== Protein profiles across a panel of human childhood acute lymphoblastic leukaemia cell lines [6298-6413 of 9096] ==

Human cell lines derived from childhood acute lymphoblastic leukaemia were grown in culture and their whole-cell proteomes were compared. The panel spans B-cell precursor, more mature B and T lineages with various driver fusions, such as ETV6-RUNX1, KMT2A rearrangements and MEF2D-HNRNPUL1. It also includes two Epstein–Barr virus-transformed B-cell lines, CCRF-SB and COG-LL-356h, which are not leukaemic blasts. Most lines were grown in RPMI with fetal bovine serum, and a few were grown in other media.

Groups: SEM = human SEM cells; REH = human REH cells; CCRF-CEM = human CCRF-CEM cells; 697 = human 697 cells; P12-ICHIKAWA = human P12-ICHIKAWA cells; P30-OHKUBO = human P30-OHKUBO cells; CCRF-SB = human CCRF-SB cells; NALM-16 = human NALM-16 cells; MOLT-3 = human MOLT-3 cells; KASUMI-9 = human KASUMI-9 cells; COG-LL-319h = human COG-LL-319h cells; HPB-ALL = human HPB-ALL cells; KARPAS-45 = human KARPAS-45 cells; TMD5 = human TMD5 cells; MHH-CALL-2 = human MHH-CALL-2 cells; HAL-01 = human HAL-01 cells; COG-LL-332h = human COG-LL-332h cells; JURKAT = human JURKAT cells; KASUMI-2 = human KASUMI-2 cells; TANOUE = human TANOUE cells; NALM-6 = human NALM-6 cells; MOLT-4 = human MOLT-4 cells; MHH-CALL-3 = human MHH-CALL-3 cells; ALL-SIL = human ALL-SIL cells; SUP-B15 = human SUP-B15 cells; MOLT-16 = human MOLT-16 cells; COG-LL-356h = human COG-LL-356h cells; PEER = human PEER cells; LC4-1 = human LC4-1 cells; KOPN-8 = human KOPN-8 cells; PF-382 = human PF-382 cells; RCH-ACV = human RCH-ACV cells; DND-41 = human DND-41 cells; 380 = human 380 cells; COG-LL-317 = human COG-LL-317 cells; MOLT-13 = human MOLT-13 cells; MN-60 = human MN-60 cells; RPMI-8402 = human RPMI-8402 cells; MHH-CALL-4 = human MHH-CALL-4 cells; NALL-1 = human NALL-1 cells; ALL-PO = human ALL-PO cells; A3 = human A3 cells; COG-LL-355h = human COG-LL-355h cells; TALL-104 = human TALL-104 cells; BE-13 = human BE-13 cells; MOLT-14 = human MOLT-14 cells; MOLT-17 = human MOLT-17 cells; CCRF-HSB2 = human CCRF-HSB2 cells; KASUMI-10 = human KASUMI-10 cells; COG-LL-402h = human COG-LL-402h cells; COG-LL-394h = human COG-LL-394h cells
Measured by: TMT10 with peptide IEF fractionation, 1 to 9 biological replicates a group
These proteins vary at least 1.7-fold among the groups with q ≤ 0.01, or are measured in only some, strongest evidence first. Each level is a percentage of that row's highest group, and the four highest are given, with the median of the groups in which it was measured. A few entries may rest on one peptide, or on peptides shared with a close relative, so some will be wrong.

NADH dehydrogenase (ubiquinone) complex I, assembly factor 6 (NDUFAF6) | TANOUE (100), 697 (94), MN-60 (90), RCH-ACV (85), median of 51 (61)
DBIRD complex subunit ZNF326 (ZNF326) | ALL-PO (100), NALL-1 (98), DND-41 (87), JURKAT (86), median of 51 (78)
Sperm-associated antigen 5 (SPAG5) | KARPAS-45 (100), A3 (90), MOLT-17 (82), COG-LL-332h (81), median of 51 (58)
E3 ubiquitin-protein ligase XIAP (XIAP) | KASUMI-10 (100), COG-LL-394h (80), DND-41 (80), MN-60 (77), median of 51 (68)
Protein kinase C iota type (PRKCI) | MOLT-14 (100), MOLT-17 (98), KASUMI-2 (96), RPMI-8402 (95), median of 51 (72)
Asparagine--tRNA ligase, cytoplasmic (NARS1) | MHH-CALL-2 (100), TANOUE (89), SUP-B15 (82), NALM-16 (81), median of 51 (64)
Exosome complex component RRP40 (EXOSC3) | A3 (100), KARPAS-45 (99), MOLT-14 (93), 697 (91), median of 51 (72)
WD repeat-containing protein 36 (WDR36) | TANOUE (100), A3 (98), ALL-PO (92), JURKAT (88), median of 51 (68)
Bromodomain-containing protein 9 (BRD9) | A3 (100), JURKAT (81), HPB-ALL (80), COG-LL-319h (77), median of 51 (67)
collagen beta(1-O)galactosyltransferase 2 (COLGALT2) | TALL-104 (100), KARPAS-45 (25), 697 (20), KASUMI-10 (20), median of 47 (14)
NF-kappa-B-activating protein (NKAP) | TANOUE (100), ALL-PO (98), KASUMI-10 (91), HPB-ALL (83), median of 51 (62)
Zinc finger protein 618 (ZNF618) | MHH-CALL-3 (100), RCH-ACV (95), COG-LL-319h (90), LC4-1 (87), median of 39 (51)
tRNA N6-adenosine threonylcarbamoyltransferase (OSGEP) | PEER (100), KASUMI-10 (91), MOLT-14 (90), COG-LL-394h (87), median of 51 (68)
DNA repair protein complementing XP-A cells (XPA) | TANOUE (100), COG-LL-394h (89), REH (87), COG-LL-402h (83), median of 51 (64)
UBX domain-containing protein 8 (UBXN8) | JURKAT (100), TANOUE (72), SEM (70), P30-OHKUBO (69), median of 51 (40)
Activating signal cointegrator 1 complex subunit 2 (ASCC2) | TALL-104 (100), MOLT-17 (96), COG-LL-317 (92), CCRF-SB (92), median of 51 (73)
Cytosolic iron-sulfur assembly component 2A (CIAO2A) | NALL-1 (100), MHH-CALL-2 (99), ALL-PO (96), TANOUE (96), median of 51 (70)
Calcium-transporting ATPase type 2C member 1 (ATP2C1) | COG-LL-317 (100), MOLT-16 (95), MOLT-13 (91), CCRF-CEM (87), median of 51 (44)
Cytochrome c oxidase subunit 3 (MT-CO3) | KASUMI-10 (100), CCRF-HSB2 (97), MOLT-13 (94), COG-LL-402h (92), median of 51 (56)
Coiled-coil domain-containing protein 171 (CCDC171) | A3 (100), MOLT-14 (92), BE-13 (85), PEER (70), median of 51 (46)
NADH dehydrogenase [ubiquinone] iron-sulfur protein 6, mitochondrial (NDUFS6) | MHH-CALL-4 (100), MN-60 (92), MOLT-13 (91), COG-LL-402h (88), median of 51 (70)
Synaptophysin-like protein 1 (SYPL1) | BE-13 (100), PEER (91), MOLT-13 (78), MOLT-4 (77), median of 51 (45)
DNA topoisomerase 1 (TOP1) | MN-60 (100), TANOUE (93), DND-41 (90), 697 (85), median of 51 (72)
Neuralized-like protein 4 (NEURL4) | PEER (100), NALM-6 (95), MN-60 (91), NALM-16 (89), median of 51 (72)
Large ribosomal subunit protein bL19m (MRPL19) | MN-60 (100), CCRF-SB (88), 697 (88), KASUMI-10 (86), median of 51 (67)
WD repeat-containing protein 70 (WDR70) | BE-13 (100), COG-LL-319h (94), MOLT-14 (91), REH (90), median of 51 (78)
Archaemetzincin-2 (AMZ2) | MOLT-13 (100), MOLT-14 (92), MOLT-16 (79), ALL-SIL (78), median of 51 (58)
Serine/threonine-protein phosphatase 4 regulatory subunit 3B (PPP4R3B) | MOLT-17 (100), RPMI-8402 (100), PF-382 (96), MOLT-13 (95), median of 51 (77)
Eukaryotic translation initiation factor 6 (EIF6) | ALL-PO (100), MN-60 (95), MOLT-14 (94), P12-ICHIKAWA (90), median of 51 (75)
Collagen alpha-1(XVIII) chain (COL18A1) | KOPN-8 (100), KARPAS-45 (43), HAL-01 (41), TALL-104 (39), median of 26 (12)
RRP12-like protein (RRP12) | ALL-PO (100), MN-60 (98), TANOUE (98), JURKAT (96), median of 51 (68)
transcription factor 3 (TCF3) | NALL-1 (100), MHH-CALL-4 (98), SUP-B15 (93), 380 (92), median of 51 (60)
NPC1 like intracellular cholesterol transporter 1 (NPC1L1) | TMD5 (100), SUP-B15 (96), LC4-1 (84), KASUMI-9 (74), median of 38 (40)
Immunoglobulin-binding protein 1 (IGBP1) | KASUMI-10 (100), KOPN-8 (76), A3 (74), MN-60 (74), median of 51 (62)
RNA-binding protein NOB1 (NOB1) | ALL-PO (100), MN-60 (98), 697 (95), NALM-6 (90), median of 51 (64)
U7 snRNA-associated Sm-like protein LSm10 (LSM10) | DND-41 (100), HPB-ALL (83), JURKAT (71), BE-13 (70), median of 51 (50)
UDP-N-acetylglucosamine--peptide N-acetylglucosaminyltransferase 110 kDa subunit (OGT) | MHH-CALL-4 (100), MOLT-13 (94), NALM-16 (92), PF-382 (91), median of 51 (80)
Transcription factor E2F7 (E2F7) | HAL-01 (100), JURKAT (97), MHH-CALL-3 (90), CCRF-CEM (85), median of 51 (56)
Ubiquitin domain-containing protein 2 (UBTD2) | KASUMI-9 (100), REH (90), RCH-ACV (90), COG-LL-394h (87), median of 51 (68)
Dynein axonemal assembly factor 9 (DNAAF9) | KOPN-8 (100), RCH-ACV (80), KASUMI-2 (80), SUP-B15 (80), median of 34 (49)
Pre-rRNA-processing protein TSR1 homolog (TSR1) | 697 (100), MN-60 (95), COG-LL-356h (95), CCRF-SB (95), median of 51 (74)
D-ribitol-5-phosphate cytidylyltransferase (CRPPA) | PEER (100), MOLT-13 (84), ALL-PO (47), HPB-ALL (47), median of 47 (18)
Heat shock 70 kDa protein 13 (HSPA13) | NALM-16 (100), COG-LL-317 (89), MOLT-14 (85), CCRF-HSB2 (81), median of 51 (61)
GDP-fucose protein O-fucosyltransferase 2 (POFUT2) | ALL-PO (100), NALM-16 (76), MHH-CALL-2 (69), KASUMI-10 (65), median of 51 (47)
Large ribosomal subunit protein bL17m (MRPL17) | MN-60 (100), KASUMI-10 (97), MOLT-14 (97), MHH-CALL-4 (95), median of 51 (71)
Cilia- and flagella-associated protein 298 (CFAP298) | MHH-CALL-2 (100), NALM-16 (85), MN-60 (84), ALL-PO (83), median of 51 (62)
Ras-related protein Rab-8A (RAB8A) | COG-LL-394h (100), TALL-104 (90), CCRF-SB (81), COG-LL-356h (75), median of 51 (62)
Leucine-rich repeat protein 1 (LRR1) | MHH-CALL-3 (100), KASUMI-2 (88), HPB-ALL (77), KARPAS-45 (76), median of 51 (58)
Serine/threonine-protein kinase 26 (STK26) | NALL-1 (100), COG-LL-394h (93), KASUMI-10 (93), COG-LL-355h (90), median of 51 (66)
Sarcoplasmic/endoplasmic reticulum calcium ATPase 2 (ATP2A2) | ALL-PO (100), TANOUE (99), SEM (87), CCRF-SB (84), median of 51 (68)
TNF receptor superfamily member 9 (TNFRSF9) | TMD5 (100), HAL-01 (43), HPB-ALL (17), COG-LL-332h (14), median of 8 (14)
Phosphatidylinositol 4-kinase type 2-beta (PI4K2B) | NALL-1 (100), COG-LL-356h (96), COG-LL-317 (93), CCRF-SB (91), median of 51 (65)
Centromere protein C (CENPC) | COG-LL-394h (100), 380 (91), REH (88), COG-LL-355h (86), median of 51 (66)
Mannosyl-oligosaccharide 1,2-alpha-mannosidase IB (MAN1A2) | TALL-104 (100), CCRF-SB (84), CCRF-CEM (80), ALL-PO (79), median of 51 (64)
C-type lectin domain family 3 member B (CLEC3B) | KASUMI-10 (100), RCH-ACV (13), COG-LL-356h (12), CCRF-HSB2 (11), median of 8 (9)
GTP-binding protein 10 (GTPBP10) | 697 (100), MN-60 (99), SEM (96), TANOUE (86), median of 51 (69)
Zinc finger protein 234 (ZNF234) | COG-LL-402h (100), MHH-CALL-2 (93), TMD5 (92), MOLT-3 (89), median of 51 (68)
Solute carrier family 26 member 6 (SLC26A6) | SEM (100), A3 (99), PEER (99), ALL-PO (92), median of 51 (74)
1-acyl-sn-glycerol-3-phosphate acyltransferase alpha (AGPAT1) | TALL-104 (100), MOLT-14 (92), ALL-PO (91), PEER (90), median of 51 (69)
DnaJ homolog subfamily C member 17 (DNAJC17) | MHH-CALL-2 (100), COG-LL-332h (97), CCRF-CEM (96), COG-LL-317 (93), median of 51 (78)
Conserved oligomeric Golgi complex subunit 1 (COG1) | TANOUE (100), ALL-PO (99), KASUMI-10 (97), MN-60 (97), median of 51 (79)
Leptin receptor gene-related protein (LEPROT) | TALL-104 (100), ALL-PO (100), KASUMI-10 (96), NALM-16 (89), median of 51 (43)
Glycerophosphodiester phosphodiesterase 1 (GDE1) | TALL-104 (100), COG-LL-356h (81), KASUMI-10 (81), CCRF-SB (78), median of 51 (57)
Kinesin heavy chain isoform 5A (KIF5A) | A3 (100), PEER (93), MOLT-14 (67), BE-13 (59), median of 38 (20)
Cyclic AMP-dependent transcription factor ATF-1 (ATF1) | HPB-ALL (100), NALL-1 (97), COG-LL-319h (95), P12-ICHIKAWA (89), median of 51 (71)
Zinc finger and BTB domain-containing protein 39 (ZBTB39) | MOLT-14 (100), COG-LL-332h (94), P30-OHKUBO (94), RCH-ACV (90), median of 51 (77)
Huntingtin-associated protein 1 (HAP1) | COG-LL-355h (100), REH (25), TALL-104 (12), KASUMI-9 (12), median of 8 (11)
Glucose-6-phosphate isomerase (GPI) | PEER (100), BE-13 (92), TALL-104 (86), MOLT-16 (80), median of 51 (38)
transmembrane protein 87B (TMEM87B) | COG-LL-394h (100), NALL-1 (96), TMD5 (90), MN-60 (87), median of 51 (51)
Transient receptor potential cation channel subfamily M member 4 (TRPM4) | COG-LL-355h (100), COG-LL-402h (16), PF-382 (15), ALL-SIL (11), median of 9 (11)
Mid1-interacting protein 1 (MID1IP1) | TANOUE (100), KOPN-8 (95), JURKAT (93), 697 (86), median of 51 (55)
Kinetochore protein NDC80 homolog (NDC80) | HPB-ALL (100), MOLT-17 (97), CCRF-CEM (93), KOPN-8 (90), median of 51 (72)
PITH domain-containing protein 1 (PITHD1) | COG-LL-394h (100), MN-60 (87), LC4-1 (79), TANOUE (79), median of 51 (66)
Endophilin-B1 (SH3GLB1) | TALL-104 (100), COG-LL-394h (88), DND-41 (86), CCRF-HSB2 (84), median of 51 (65)
Protein arginine N-methyltransferase 9 (PRMT9) | TALL-104 (100), RPMI-8402 (92), A3 (92), MOLT-14 (88), median of 51 (69)
TBC1 domain family member 16 (TBC1D16) | MOLT-14 (100), MHH-CALL-3 (95), NALM-6 (91), CCRF-HSB2 (85), median of 49 (43)
claudin domain containing 1 (CLDND1) | TALL-104 (100), CCRF-HSB2 (89), CCRF-SB (70), COG-LL-355h (70), median of 51 (52)
INO80 complex subunit C (INO80C) | COG-LL-355h (100), MHH-CALL-4 (86), NALM-6 (78), MOLT-3 (73), median of 51 (50)
Paired amphipathic helix protein Sin3b (SIN3B) | COG-LL-355h (100), TMD5 (98), MHH-CALL-4 (98), CCRF-HSB2 (90), median of 51 (78)
Golgi resident protein GCP60 (ACBD3) | KOPN-8 (100), SUP-B15 (95), KASUMI-9 (91), 697 (90), median of 51 (67)
Large ribosomal subunit protein uL23 (RPL23A) | MN-60 (100), 697 (90), COG-LL-356h (89), CCRF-SB (88), median of 51 (69)
Beta-1,3-N-acetylglucosaminyltransferase manic fringe (MFNG) | ALL-PO (100), MN-60 (84), P12-ICHIKAWA (77), KASUMI-2 (74), median of 47 (49)
family with sequence similarity 219 member A (FAM219A) | MHH-CALL-4 (100), JURKAT (96), COG-LL-355h (80), COG-LL-394h (56), median of 50 (29)
Ribonuclease P protein subunit p40 (RPP40) | A3 (100), 697 (96), JURKAT (96), PEER (91), median of 51 (69)
Malectin (MLEC) | ALL-PO (100), CCRF-SB (93), MOLT-14 (90), MOLT-13 (86), median of 51 (66)
Guanine nucleotide-binding protein G(I)/G(S)/G(O) subunit gamma-8 (GNG8) | COG-LL-356h (100), TMD5 (54), HAL-01 (18), LC4-1 (15), median of 15 (10)
Prostacyclin synthase (PTGIS) | KASUMI-10 (100), TALL-104 (62), RCH-ACV (19), BE-13 (15), median of 16 (12)
Protein arginine N-methyltransferase 2 (PRMT2) | CCRF-HSB2 (100), NALM-16 (90), ALL-SIL (78), COG-LL-394h (75), median of 51 (44)
Histone H2A type 2-B (H2AC21) | COG-LL-319h (100), COG-LL-317 (89), HPB-ALL (82), RPMI-8402 (71), median of 51 (50)
DNA-binding protein inhibitor ID-2 (ID2) | TANOUE (100), KOPN-8 (58), MN-60 (57), SUP-B15 (45), median of 39 (22)
E3 ubiquitin-protein ligase UBR3 (UBR3) | SUP-B15 (100), CCRF-SB (98), COG-LL-356h (98), TALL-104 (97), median of 51 (73)
Tricarboxylate transport protein, mitochondrial (SLC25A1) | COG-LL-394h (100), COG-LL-355h (78), TALL-104 (70), TMD5 (65), median of 51 (45)
SEC22 homolog A, vesicle trafficking protein (SEC22A) | COG-LL-356h (100), CCRF-SB (96), TALL-104 (90), RPMI-8402 (83), median of 51 (66)
Mitochondrial import inner membrane translocase subunit Tim10 (TIMM10) | MN-60 (100), TANOUE (88), A3 (81), MHH-CALL-4 (80), median of 51 (69)
F-box/WD repeat-containing protein 7 (FBXW7) | SEM (100), ALL-PO (95), RCH-ACV (95), 697 (88), median of 49 (55)
Inositol polyphosphate multikinase (IPMK) | COG-LL-355h (100), HPB-ALL (86), SUP-B15 (85), NALL-1 (83), median of 51 (66)
Serine protease HTRA2, mitochondrial (HTRA2) | COG-LL-356h (100), KASUMI-10 (88), CCRF-SB (88), MHH-CALL-4 (77), median of 51 (59)
Trimethylguanosine synthase (TGS1) | MOLT-3 (100), RCH-ACV (94), P12-ICHIKAWA (92), ALL-SIL (86), median of 51 (69)
Methyl-CpG-binding domain protein 4 (MBD4) | COG-LL-394h (100), MN-60 (72), MHH-CALL-3 (67), TALL-104 (64), median of 51 (52)
PH domain leucine-rich repeat-containing protein phosphatase 2 (PHLPP2) | COG-LL-356h (100), CCRF-SB (91), NALM-16 (85), 697 (84), median of 51 (58)
Transcription factor EC (TFEC) | KASUMI-10 (100), PEER (79), BE-13 (31), CCRF-HSB2 (23), median of 13 (17)
translin (TSN) | COG-LL-355h (100), MN-60 (98), MOLT-14 (93), REH (93), median of 51 (73)
Zinc finger CCCH domain-containing protein 10 (ZC3H10) | DND-41 (100), ALL-PO (98), KARPAS-45 (93), KASUMI-2 (89), median of 51 (75)
UBX domain-containing protein 7 (UBXN7) | RPMI-8402 (100), MOLT-14 (83), REH (79), NALL-1 (75), median of 51 (64)
Sodium channel protein type 4 subunit alpha (SCN4A) | COG-LL-394h (100), SUP-B15 (63), REH (50), JURKAT (31), median of 28 (16)
Zinc fingers and homeoboxes protein 1 (ZHX1) | MOLT-3 (100), ALL-PO (99), MOLT-4 (96), 697 (94), median of 51 (76)
RNA polymerase-associated protein RTF1 homolog (RTF1) | MHH-CALL-2 (100), COG-LL-394h (90), NALM-16 (87), KARPAS-45 (87), median of 51 (78)
FUN14 domain-containing protein 2 (FUNDC2) | KASUMI-10 (100), MOLT-14 (82), KARPAS-45 (77), COG-LL-394h (71), median of 51 (52)
zinc finger FYVE-type containing 19 (ZFYVE19) | COG-LL-394h (100), MOLT-16 (97), COG-LL-332h (75), COG-LL-317 (71), median of 51 (51)
Malate dehydrogenase, mitochondrial (MDH2) | MN-60 (100), ALL-PO (93), TANOUE (89), KARPAS-45 (85), median of 51 (65)
Serine hydrolase RBBP9 (RBBP9) | PEER (100), BE-13 (95), COG-LL-355h (84), TALL-104 (84), median of 51 (59)
Death-associated protein 1 (DAP) | COG-LL-394h (100), MHH-CALL-4 (86), TMD5 (74), COG-LL-355h (70), median of 51 (58)
Coiled-coil domain-containing protein 127 (CCDC127) | TMD5 (100), COG-LL-394h (100), COG-LL-355h (93), MOLT-14 (90), median of 51 (59)
Fanconi anemia group I protein (FANCI) | MOLT-3 (100), MOLT-17 (96), PF-382 (96), KOPN-8 (93), median of 51 (75)
PDCD10 and GCKIII kinases-associated protein 1 (PGCKA1) | 697 (100), ALL-PO (15), LC4-1 (14), PEER (13), median of 9 (12)
Nondiscriminating glutamyl-tRNA synthetase EARS2, mitochondrial (EARS2) | MN-60 (100), 697 (98), CCRF-SB (89), MHH-CALL-2 (84), median of 51 (64)